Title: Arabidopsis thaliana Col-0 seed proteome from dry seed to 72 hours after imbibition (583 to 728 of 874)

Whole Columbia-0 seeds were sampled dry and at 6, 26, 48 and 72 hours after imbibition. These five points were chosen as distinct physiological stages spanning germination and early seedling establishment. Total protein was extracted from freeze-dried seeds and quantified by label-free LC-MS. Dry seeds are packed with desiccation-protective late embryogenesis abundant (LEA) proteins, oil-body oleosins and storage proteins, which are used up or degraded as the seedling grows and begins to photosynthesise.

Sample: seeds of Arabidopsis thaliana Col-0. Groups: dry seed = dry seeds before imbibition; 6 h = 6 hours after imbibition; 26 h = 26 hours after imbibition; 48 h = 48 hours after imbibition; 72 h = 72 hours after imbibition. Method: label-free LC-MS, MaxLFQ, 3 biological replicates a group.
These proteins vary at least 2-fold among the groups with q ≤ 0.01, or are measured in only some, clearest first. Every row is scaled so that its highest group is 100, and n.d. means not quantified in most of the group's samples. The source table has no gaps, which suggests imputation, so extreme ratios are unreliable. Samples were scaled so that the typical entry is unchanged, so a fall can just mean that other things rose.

Eukaryotic translation initiation factor isoform 4E (EIF(ISO)4E): dry seed = 16, 6 h = 24, 26 h = 9, 48 h = 63, 72 h = 100; Glutathione S-transferase DHAR3, chloroplastic (DHAR3): dry seed = 88, 6 h = 100, 26 h = 77, 48 h = 35, 72 h = 17; Fatty-acid-binding protein 1 (FAP1): dry seed = 100, 6 h = 94, 26 h = 68, 48 h = 35, 72 h = 34; Probable beta-D-xylosidase 7 (BXL7): dry seed = 19, 6 h = 19, 26 h = 51, 48 h = 100, 72 h = 97; UDP-arabinopyranose mutase 1 (RGP1): dry seed = 75, 6 h = 100, 26 h = 82, 48 h = 66, 72 h = 38; Peptidyl-prolyl cis-trans isomerase (AT3G62030): dry seed = 42, 6 h = 46, 26 h = 37, 48 h = 62, 72 h = 100; ABC transporter I family member 6, chloroplastic (ABCI6): dry seed = 38, 6 h = 22, 26 h = 18, 48 h = 14, 72 h = 100; Glyceraldehyde-3-phosphate dehydrogenase GAPB, chloroplastic (GAPB): dry seed = 70, 6 h = 72, 26 h = 48, 48 h = 39, 72 h = 100; At2g28790 (CBP1): dry seed = 82, 6 h = 100, 26 h = 78, 48 h = 55, 72 h = 14; Ubiquitin-activating enzyme E1 1 (UBA1): dry seed = 100, 6 h = 94, 26 h = 63, 48 h = 56, 72 h = 27; Cell division protein FtsZ homolog 2-2, chloroplastic (AT3G52750): dry seed = 11, 6 h = 17, 26 h = 13, 48 h = 44, 72 h = 100; Uncharacterized protein At4g28440 (At4g28440): dry seed = 35, 6 h = 31, 26 h = 42, 48 h = 73, 72 h = 100; NAD(P)-linked oxidoreductase superfamily protein (At2g21250): dry seed = 100, 6 h = 89, 26 h = 71, 48 h = 46, 72 h = 23; Acid beta-fructofuranosidase 3, vacuolar (BFRUCT3): dry seed = 8, 6 h = 26, 26 h = 17, 48 h = 23, 72 h = 100; AT5g66420/K1F13_7 (At5g66420): dry seed = 100, 6 h = 96, 26 h = 76, 48 h = 38, 72 h = 21; ACT domain-containing protein ACR12 (ACR12): dry seed = 11, 6 h = 13, 26 h = 23, 48 h = 34, 72 h = 100; Ketol-acid reductoisomerase, chloroplastic (At3g58610): dry seed = 25, 6 h = 34, 26 h = 75, 48 h = 100, 72 h = 68.
Methyl-CpG-binding domain-containing protein 10 (MBD10): dry seed = 92, 6 h = 100, 26 h = 67, 48 h = 46, 72 h = 29; Cytosolic isocitrate dehydrogenase [NADP] (CICDH): dry seed = 100, 6 h = 88, 26 h = 73, 48 h = 62, 72 h = 45; Delta-1-pyrroline-5-carboxylate dehydrogenase 12A1, mitochondrial (ALDH12A1): dry seed = 73, 6 h = 100, 26 h = 93, 48 h = 39, 72 h = 20; Glutamate-1-semialdehyde 2,1-aminomutase 1, chloroplastic (GSA1): dry seed = 23, 6 h = 36, 26 h = 17, 48 h = 55, 72 h = 100; Chaperonin CPN60, mitochondrial (CPN60): dry seed = 37, 6 h = 41, 26 h = 81, 48 h = 100, 72 h = 71; Probable phospholipid hydroperoxide glutathione peroxidase 6, mitochondrial (GPX6): dry seed = 100, 6 h = 98, 26 h = 77, 48 h = 47, 72 h = 44; Lectin-like protein At1g53070 (At1g53070): dry seed = 46, 6 h = 100, 26 h = 25, 48 h = 22, 72 h = 10; Subtilisin-like protease SBT1.8 (SBT1.8): dry seed = 99, 6 h = 100, 26 h = 62, 48 h = 40, 72 h = 47; Fasciclin-like arabinogalactan protein 9 (FLA9): dry seed = 38, 6 h = 36, 26 h = 37, 48 h = 16, 72 h = 100; Acyl-coenzyme A oxidase 3, peroxisomal (ACX3): dry seed = 26, 6 h = 18, 26 h = 42, 48 h = 100, 72 h = 40; DEAD-box ATP-dependent RNA helicase 37 (RH37): dry seed = 27, 6 h = 29, 26 h = 99, 48 h = 100, 72 h = 17; Ubiquitin carboxyl-terminal hydrolase 6 (UBP6): dry seed = 89, 6 h = 100, 26 h = 64, 48 h = 49, 72 h = 24; Serine carboxypeptidase-like 20 (SCPL20): dry seed = 19, 6 h = 14, 26 h = 49, 48 h = 100, 72 h = 84; Rubisco accumulation factor 1.2, chloroplastic (RAF1.2): dry seed = 17, 6 h = 59, 26 h = 31, 48 h = 25, 72 h = 100; Elongation factor 2 (LOS1): dry seed = 81, 6 h = 77, 26 h = 100, 48 h = 88, 72 h = 39; 26S proteasome non-ATPase regulatory subunit 3 homolog A (RPN3A): dry seed = 100, 6 h = 87, 26 h = 98, 48 h = 73, 72 h = 16; Glyoxylate/hydroxypyruvate reductase A HPR2 (HPR2): dry seed = 96, 6 h = 100, 26 h = 70, 48 h = 49, 72 h = 26.
Glucose-6-phosphate 1-dehydrogenase 6, cytoplasmic (G6PD6): dry seed = 100, 6 h = 83, 26 h = 74, 48 h = 22, 72 h = 17; Annexin D1 (ANN1): dry seed = 33, 6 h = 30, 26 h = 18, 48 h = 67, 72 h = 100; Large ribosomal subunit protein uL18c (RPL18): dry seed = 20, 6 h = 19, 26 h = 17, 48 h = 52, 72 h = 100; Probable glutathione peroxidase 2 (GPX2): dry seed = 20, 6 h = 19, 26 h = 17, 48 h = 25, 72 h = 100; Aldehyde dehydrogenase family 2 member B4, mitochondrial (ALDH2B4): dry seed = 73, 6 h = 82, 26 h = 100, 48 h = 62, 72 h = 30; Probable plastid-lipid-associated protein 3, chloroplastic (PAP3): dry seed = 28, 6 h = 68, 26 h = 36, 48 h = 55, 72 h = 100; 2Fe-2S ferredoxin-like superfamily protein (F21O3.19): dry seed = 32, 6 h = 23, 26 h = 12, 48 h = 56, 72 h = 100; Glycerol kinase (AT1G80460): dry seed = 35, 6 h = 41, 26 h = 20, 48 h = 100, 72 h = 81; At1g56700 (At1g56700): dry seed = 24, 6 h = 31, 26 h = 22, 48 h = 100, 72 h = 89; Fructose-1,6-bisphosphatase, cytosolic (CYFBP): dry seed = 54, 6 h = 23, 26 h = 68, 48 h = 100, 72 h = 40; Large ribosomal subunit protein eL32z (RPL32A): dry seed = 53, 6 h = 42, 26 h = 75, 48 h = 100, 72 h = 87; Dehydrin ERD14 (ERD14): dry seed = 17, 6 h = 17, 26 h = 20, 48 h = 14, 72 h = 100; Protease Do-like 2, chloroplastic (AT2G47940): dry seed = 100, 6 h = 92, 26 h = 42, 48 h = 24, 72 h = 87; Magnesium protoporphyrin IX methyltransferase, chloroplastic (CHLM): dry seed = 15, 6 h = 17, 26 h = 16, 48 h = 15, 72 h = 100; Cysteine synthase, chloroplastic/chromoplastic (OASB): dry seed = 22, 6 h = 24, 26 h = 35, 48 h = 55, 72 h = 100; Nucleolar protein 56 (NOP56): dry seed = 24, 6 h = 20, 26 h = 91, 48 h = 100, 72 h = 25; Polyadenylate-binding protein RBP45A (RBP45A): dry seed = 25, 6 h = 28, 26 h = 100, 48 h = 40, 72 h = 13.
Small ribosomal subunit protein eS19x (RPS19C): dry seed = 57, 6 h = 44, 26 h = 57, 48 h = 100, 72 h = 19; T-complex protein 1 subunit theta (CCT8): dry seed = 26, 6 h = 27, 26 h = 100, 48 h = 99, 72 h = 25; Nucleoid-associated protein At2g24020, chloroplastic (STIC2): dry seed = 14, 6 h = 47, 26 h = 29, 48 h = 28, 72 h = 100; ADP,ATP carrier protein 1, mitochondrial (AAC1): dry seed = 55, 6 h = 60, 26 h = 62, 48 h = 100, 72 h = 29; Small ribosomal subunit protein uS17z (RPS11A): dry seed = 53, 6 h = 42, 26 h = 77, 48 h = 100, 72 h = 81; 60S ribosomal protein L23a-2 (AT3G55280): dry seed = 30, 6 h = 27, 26 h = 40, 48 h = 77, 72 h = 100; Phosphomannomutase (PMM): dry seed = 13, 6 h = 29, 26 h = 14, 48 h = 100, 72 h = 20; Pyruvate, phosphate dikinase 1, chloroplastic (PPDK): dry seed = 50, 6 h = 55, 26 h = 80, 48 h = 100, 72 h = 39; Photosystem II repair protein PSB27-H1, chloroplastic (PSB27-1): dry seed = 20, 6 h = 15, 26 h = 15, 48 h = 10, 72 h = 100; 2-dehydro-3-deoxyphosphooctonate aldolase 1 (KDSA1): dry seed = 100, 6 h = 93, 26 h = 69, 48 h = 39, 72 h = 21; Ferritin-1, chloroplastic (FER1): dry seed = 31, 6 h = 34, 26 h = 29, 48 h = 16, 72 h = 100; AT5g60160/f15l12_20 (DAP1): dry seed = 100, 6 h = 92, 26 h = 68, 48 h = 47, 72 h = 27; ATP-dependent (S)-NAD(P)H-hydrate dehydratase (At5g19150): dry seed = 90, 6 h = 98, 26 h = 100, 48 h = 46, 72 h = 14; AT2G21270: dry seed = 92, 6 h = 100, 26 h = 93, 48 h = 65, 72 h = 15; Histidinol dehydrogenase, chloroplastic (HISN8): dry seed = 35, 6 h = 24, 26 h = 26, 48 h = 100, 72 h = 96; Multiple organellar RNA editing factor 8, chloroplastic/mitochondrial (MORF8): dry seed = 32, 6 h = 22, 26 h = 17, 48 h = 100, 72 h = 11; 3-oxoacyl-[acyl-carrier-protein] synthase II, chloroplastic (KAS2): dry seed = 95, 6 h = 100, 26 h = 72, 48 h = 38, 72 h = 11.
Peroxidase 57 (PER57): dry seed = 15, 6 h = 18, 26 h = 26, 48 h = 81, 72 h = 100; Citrate synthase 2, peroxisomal (CSY2): dry seed = 18, 6 h = 11, 26 h = 72, 48 h = 100, 72 h = 52; 11-beta-hydroxysteroid dehydrogenase-like 5 (HSD5): dry seed = 92, 6 h = 100, 26 h = 84, 48 h = 17, 72 h = 17; Polyadenylate-binding protein 2 (PAB2): dry seed = 44, 6 h = 27, 26 h = 54, 48 h = 81, 72 h = 100; PsbP domain-containing protein 5, chloroplastic (PPD5): dry seed = 37, 6 h = 33, 26 h = 23, 48 h = 15, 72 h = 100; 10 kDa chaperonin 1, chloroplastic (CPN10-1): dry seed = 58, 6 h = 30, 26 h = 30, 48 h = 21, 72 h = 100; Probable elongation factor 1-gamma 2 (At1g57720): dry seed = 100, 6 h = 91, 26 h = 85, 48 h = 75, 72 h = 46; 60S ribosomal protein L27-3 (AT4G15000): dry seed = 53, 6 h = 38, 26 h = 72, 48 h = 100, 72 h = 78; Glycine-rich RNA-binding protein 2, mitochondrial (AT4G13850): dry seed = 36, 6 h = 44, 26 h = 87, 48 h = 84, 72 h = 100; Proteasome subunit beta type-3-B (PBC2): dry seed = 100, 6 h = 96, 26 h = 56, 48 h = 11, 72 h = 14; At5g02050 (At5g02050): dry seed = 19, 6 h = 22, 26 h = 81, 48 h = 100, 72 h = 77; Gamma-aminobutyrate transaminase POP2, mitochondrial (POP2): dry seed = 87, 6 h = 100, 26 h = 73, 48 h = 60, 72 h = 26; Guanosine nucleotide diphosphate dissociation inhibitor 1 (GDI1): dry seed = 100, 6 h = 97, 26 h = 79, 48 h = 63, 72 h = 39; S-formylglutathione hydrolase (SFGH): dry seed = 94, 6 h = 100, 26 h = 77, 48 h = 52, 72 h = 41; Small ribosomal subunit protein uS10z/uS10x (RPS20A): dry seed = 54, 6 h = 44, 26 h = 52, 48 h = 89, 72 h = 100; Triosephosphate isomerase, chloroplastic (TIM): dry seed = 62, 6 h = 55, 26 h = 35, 48 h = 53, 72 h = 100; Puromycin-sensitive aminopeptidase (AT1G63770): dry seed = 100, 6 h = 87, 26 h = 100, 48 h = 80, 72 h = 45.
Probable carboxylesterase 13 (CXE13): dry seed = 29, 6 h = 38, 26 h = 15, 48 h = 100, 72 h = 58; Glutathione S-transferase F2 (GSTF2): dry seed = 90, 6 h = 100, 26 h = 94, 48 h = 57, 72 h = 40; Large ribosomal subunit protein uL11y (RPL12B): dry seed = 51, 6 h = 36, 26 h = 56, 48 h = 79, 72 h = 100; Glutathione S-transferase DHAR2 (DHAR2): dry seed = 21, 6 h = 19, 26 h = 16, 48 h = 96, 72 h = 100; Calmodulin-4 (CAM4): dry seed = 29, 6 h = 32, 26 h = 13, 48 h = 100, 72 h = 83; ATP-dependent Clp protease ATP-binding subunit CLPT2, chloroplastic (CLPT2): dry seed = 13, 6 h = 23, 26 h = 21, 48 h = 41, 72 h = 100; Sulfite oxidase (SOX): dry seed = 100, 6 h = 88, 26 h = 56, 48 h = 37, 72 h = 24; Catalase-2 (CAT2): dry seed = 39, 6 h = 51, 26 h = 74, 48 h = 87, 72 h = 100; RmlC-like jelly roll fold protein (At1g19130): dry seed = 64, 6 h = 100, 26 h = 52, 48 h = 55, 72 h = 12; Imidazole glycerol phosphate synthase hisHF, chloroplastic (HISN4): dry seed = 100, 6 h = 34, 26 h = 14, 48 h = 94, 72 h = 100; V-type proton ATPase catalytic subunit A (VHA-A): dry seed = 38, 6 h = 95, 26 h = 98, 48 h = 100, 72 h = 77; Translocase of chloroplast 159, chloroplastic (TOC159): dry seed = 25, 6 h = 28, 26 h = 31, 48 h = 20, 72 h = 100; Indole-3-acetic acid-amido synthetase GH3.15 (GH3.15): dry seed = 65, 6 h = 100, 26 h = 62, 48 h = 34, 72 h = 23; ATP-citrate synthase beta chain protein 2 (ACLB-2): dry seed = 98, 6 h = 100, 26 h = 65, 48 h = 53, 72 h = 36; NAD(P)H dehydrogenase (quinone) FQR1 (FQR1): dry seed = 26, 6 h = 21, 26 h = 20, 48 h = 50, 72 h = 100; WD repeat-containing protein VIP3 (VIP3): dry seed = 30, 6 h = 62, 26 h = 14, 48 h = 63, 72 h = 100; Dihydrolipoyllysine-residue acetyltransferase component 4 of pyruvate dehydrogenase complex, chloroplastic (LTA2): dry seed = 100, 6 h = 88, 26 h = 49, 48 h = 34, 72 h = 59.
Aluminum induced protein with YGL and LRDR motifs (MQD19.19): dry seed = 17, 6 h = 22, 26 h = 15, 48 h = 57, 72 h = 100; Large ribosomal subunit protein eL22y (RPL22C): dry seed = 44, 6 h = 34, 26 h = 45, 48 h = 57, 72 h = 100; Fructose-1,6-bisphosphatase 1, chloroplastic (CFBP1): dry seed = 31, 6 h = 29, 26 h = 19, 48 h = 21, 72 h = 100; Xyloglucan endotransglucosylase/hydrolase protein 31 (XTH31): dry seed = 34, 6 h = 34, 26 h = 20, 48 h = 100, 72 h = 78; Outer envelope pore protein 16-2, chloroplastic (OEP162): dry seed = 100, 6 h = 94, 26 h = 51, 48 h = 43, 72 h = 19; Histone deacetylase HDT1 (AT3G44750): dry seed = 49, 6 h = 21, 26 h = 32, 48 h = 100, 72 h = 44; Protein CLMP1 (CLMP1): dry seed = 23, 6 h = 24, 26 h = 12, 48 h = 100, 72 h = 66; Acid phosphatase-like protein (At4g29270): dry seed = 19, 6 h = 33, 26 h = 17, 48 h = 22, 72 h = 100; Large ribosomal subunit protein eL19x (RPL19A): dry seed = 49, 6 h = 44, 26 h = 85, 48 h = 100, 72 h = 55; RNA polymerase II degradation factor-like protein (DUF1296) (At1g29370): dry seed = 24, 6 h = 22, 26 h = 12, 48 h = 87, 72 h = 100; GDSL esterase/lipase At1g29670 (At1g29670): dry seed = 27, 6 h = 22, 26 h = 17, 48 h = 25, 72 h = 100; GDSL esterase/lipase At5g22810 (At5g22810): dry seed = 68, 6 h = 100, 26 h = 57, 48 h = 18, 72 h = 16; Adenylosuccinate synthetase, chloroplastic (PURA): dry seed = 29, 6 h = 30, 26 h = 53, 48 h = 100, 72 h = 84; 6-phosphogluconate dehydrogenase, decarboxylating 1, chloroplastic (PGD1): dry seed = 81, 6 h = 91, 26 h = 100, 48 h = 66, 72 h = 35; Uncharacterized protein At5g02240 (At5g02240): dry seed = 58, 6 h = 58, 26 h = 44, 48 h = 44, 72 h = 100; Small ribosomal subunit protein eS10y (RPS10B): dry seed = 23, 6 h = 48, 26 h = 24, 48 h = 84, 72 h = 100; Aspartate--tRNA ligase 2, cytoplasmic (IBI1): dry seed = 86, 6 h = 49, 26 h = 100, 48 h = 49, 72 h = 18.
Peroxiredoxin-2F, mitochondrial (PRXIIF): dry seed = 99, 6 h = 100, 26 h = 72, 48 h = 48, 72 h = 60; Plasma membrane-associated cation-binding protein 1 (AT4G20260): dry seed = 41, 6 h = 26, 26 h = 22, 48 h = 44, 72 h = 100; Magnesium-chelatase subunit ChlH, chloroplastic (AT5G13630): dry seed = 25, 6 h = 37, 26 h = 21, 48 h = 16, 72 h = 100; Aspartate aminotransferase 3, chloroplastic (ASP3): dry seed = 31, 6 h = 32, 26 h = 65, 48 h = 100, 72 h = 48; Eukaryotic translation initiation factor 3 subunit C (TIF3C1): dry seed = 59, 6 h = 60, 26 h = 100, 48 h = 89, 72 h = 22; Tetratricopeptide repeat (TPR)-like superfamily protein (REC1): dry seed = 25, 6 h = 30, 26 h = 24, 48 h = 100, 72 h = 63; Malate dehydrogenase (AT5G09660): dry seed = 17, 6 h = 20, 26 h = 33, 48 h = 28, 72 h = 100; Nascent polypeptide-associated complex subunit alpha-like protein 3 (At5g13850): dry seed = 25, 6 h = 26, 26 h = 24, 48 h = 100, 72 h = 66; Glycoprotein membrane GPI-anchored (T22H22.25): dry seed = 14, 6 h = 100, 26 h = 90, 48 h = 14, 72 h = 56; Alanine aminotransferase 1, mitochondrial (ALAAT1): dry seed = 100, 6 h = 92, 26 h = 93, 48 h = 54, 72 h = 40; NADH dehydrogenase [ubiquinone] flavoprotein 2, mitochondrial (At4g02580): dry seed = 16, 6 h = 23, 26 h = 17, 48 h = 100, 72 h = 100; 12-oxophytodienoate reductase 1 (AT1G76680): dry seed = 35, 6 h = 37, 26 h = 22, 48 h = 17, 72 h = 100; Probable nucleolar protein 5-2 (NOP5-2): dry seed = 35, 6 h = 34, 26 h = 70, 48 h = 100, 72 h = 24; Ribulose bisphosphate carboxylase small subunit 1B, chloroplastic (RBCS-1B): dry seed = 33, 6 h = 25, 26 h = 19, 48 h = 33, 72 h = 100; Small ribosomal subunit protein eS4z (RPS4A): dry seed = 81, 6 h = 68, 26 h = 100, 48 h = 85, 72 h = 46; Peptide methionine sulfoxide reductase A4, chloroplastic (MSR4): dry seed = 79, 6 h = 100, 26 h = 53, 48 h = 36, 72 h = 59; Malate dehydrogenase (AT5G58330): dry seed = 16, 6 h = 18, 26 h = 27, 48 h = 62, 72 h = 100.
Heat shock 70 kDa protein 14 (HSP70-14): dry seed = 70, 6 h = 60, 26 h = 96, 48 h = 100, 72 h = 20; Expansin-A2 (EXPA2): dry seed = 22, 6 h = 17, 26 h = 100, 48 h = 18, 72 h = 24; Ran-binding protein 1 homolog b (RANBP1B): dry seed = 22, 6 h = 21, 26 h = 21, 48 h = 96, 72 h = 100; Protein EARLY RESPONSIVE TO DEHYDRATION 15 (ERD15): dry seed = 44, 6 h = 21, 26 h = 32, 48 h = 37, 72 h = 100; Thiamine thiazole synthase, chloroplastic (THI1): dry seed = 88, 6 h = 100, 26 h = 70, 48 h = 43, 72 h = 43; Probable acyl-CoA dehydrogenase IBR3 (IBR3): dry seed = 96, 6 h = 100, 26 h = 93, 48 h = 45, 72 h = 20; Glutathione S-transferase F7 (GSTF7): dry seed = 32, 6 h = 35, 26 h = 16, 48 h = 43, 72 h = 100; Probable UTP--glucose-1-phosphate uridylyltransferase 2 (AT3G03250): dry seed = 46, 6 h = 41, 26 h = 39, 48 h = 67, 72 h = 100; Small ribosomal subunit protein uS11y (RPS14B): dry seed = 56, 6 h = 48, 26 h = 64, 48 h = 83, 72 h = 100; Small ribosomal subunit protein uS4z (RPS9B): dry seed = 62, 6 h = 45, 26 h = 68, 48 h = 100, 72 h = 72.